**Serum proteome of mice over 80 days after 0 or 3 Gy X-ray irradiation**

Mice were exposed to 0 or 3 Gy of X-rays. The same animals were bled from the retro-orbital (fundus) plexus on day 1 and then on days 20, 40, 60 and 80 to follow long-term changes in circulating proteins. Ionizing radiation damages dividing cells such as those of the bone marrow and gut, and can trigger systemic inflammation. Serum proteins were digested with trypsin and quantified by data-independent acquisition (SWATH) mass spectrometry.

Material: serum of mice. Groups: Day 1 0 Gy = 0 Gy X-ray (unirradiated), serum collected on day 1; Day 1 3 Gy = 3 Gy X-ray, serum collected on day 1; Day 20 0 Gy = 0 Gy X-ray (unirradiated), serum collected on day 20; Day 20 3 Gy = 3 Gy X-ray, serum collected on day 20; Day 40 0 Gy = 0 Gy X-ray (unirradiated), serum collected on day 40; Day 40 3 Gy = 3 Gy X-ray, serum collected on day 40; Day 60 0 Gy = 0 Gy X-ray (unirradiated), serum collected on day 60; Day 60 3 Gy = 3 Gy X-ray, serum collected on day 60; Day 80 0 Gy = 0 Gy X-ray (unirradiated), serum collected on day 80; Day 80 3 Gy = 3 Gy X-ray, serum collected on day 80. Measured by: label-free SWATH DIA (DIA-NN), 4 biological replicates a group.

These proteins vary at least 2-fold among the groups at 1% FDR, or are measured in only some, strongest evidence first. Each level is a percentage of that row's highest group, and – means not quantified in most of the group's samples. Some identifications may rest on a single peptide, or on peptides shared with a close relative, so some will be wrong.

Gene or accession,Day 1 0 Gy,Day 1 3 Gy,Day 20 0 Gy,Day 20 3 Gy,Day 40 0 Gy,Day 40 3 Gy,Day 60 0 Gy,Day 60 3 Gy,Day 80 0 Gy,Day 80 3 Gy
Hp,<1,100,<1,<1,<1,<1,<1,<1,<1,<1
Saa1,5,100,4,4,2,2,–,2,3,2
Serpina3n,21,100,21,23,18,19,21,20,19,20
Apcs,20,100,32,41,35,33,33,31,22,22
Bpifa2,27,100,11,17,6,24,13,24,22,40
Orm2,23,100,26,25,27,25,15,27,18,19
Serpina7,27,25,30,39,32,72,30,79,72,100
Itih4,45,100,49,53,49,50,48,52,49,51
P01864,13,10,36,4,23,23,66,39,100,41
Col1a1,77,92,65,100,51,51,41,49,41,53
Col1a2,63,87,64,100,47,56,41,54,43,62
P03987,18,13,28,18,52,32,47,65,100,31
Ighg/Ighg2a,30,27,41,25,43,41,77,50,100,57
Serpina1e,18,27,100,81,89,26,66,30,27,40
P01654,36,21,27,11,28,14,52,26,100,17
Ighg2b,36,32,47,32,59,42,76,49,100,65
Mup18/Mup17/Mup6/…,81,92,90,63,100,41,85,28,52,45
Ighv1-62-3/Ighv1-72,25,34,33,23,24,27,38,54,100,30
P06330,43,36,54,35,48,43,64,51,100,41
P01631,63,41,48,42,66,56,100,65,81,70
Jchain,47,41,61,31,92,63,74,89,100,75
Igkc,42,34,47,34,59,48,65,58,100,65
Reg3b,93,77,100,71,49,38,52,62,49,38
Iglc2,56,46,50,50,73,71,78,96,100,97
Lyve1,48,56,72,100,66,61,62,52,59,60
Hamp2,61,52,64,76,100,86,82,66,43,61
Retnlg,34,33,52,41,48,52,65,64,79,100
P01843,44,84,65,52,85,68,100,84,77,70
Prdx2,61,50,77,51,47,81,67,66,100,64
Hba,60,50,73,50,42,79,63,57,100,64
C4b,68,100,56,96,60,64,59,64,50,53
Bpgm,71,49,75,52,46,75,67,55,100,64
P01643,65,65,64,45,59,68,82,97,100,78
Gnl1,50,57,74,73,70,78,88,74,98,100
Saa2,–,100,–,–,–,–,–,–,–,–

Classic hepatic acute-phase proteins peak in irradiated mice on day 1: haptoglobin, serum amyloid A-1, serum amyloid P component, alpha-1-acid glycoprotein 2 and Serpina3n. Most of these return to control levels by day 20, and serum amyloid A-2 was not detected at any other point. Several immunoglobulin chains are highest in day-80 unirradiated mice.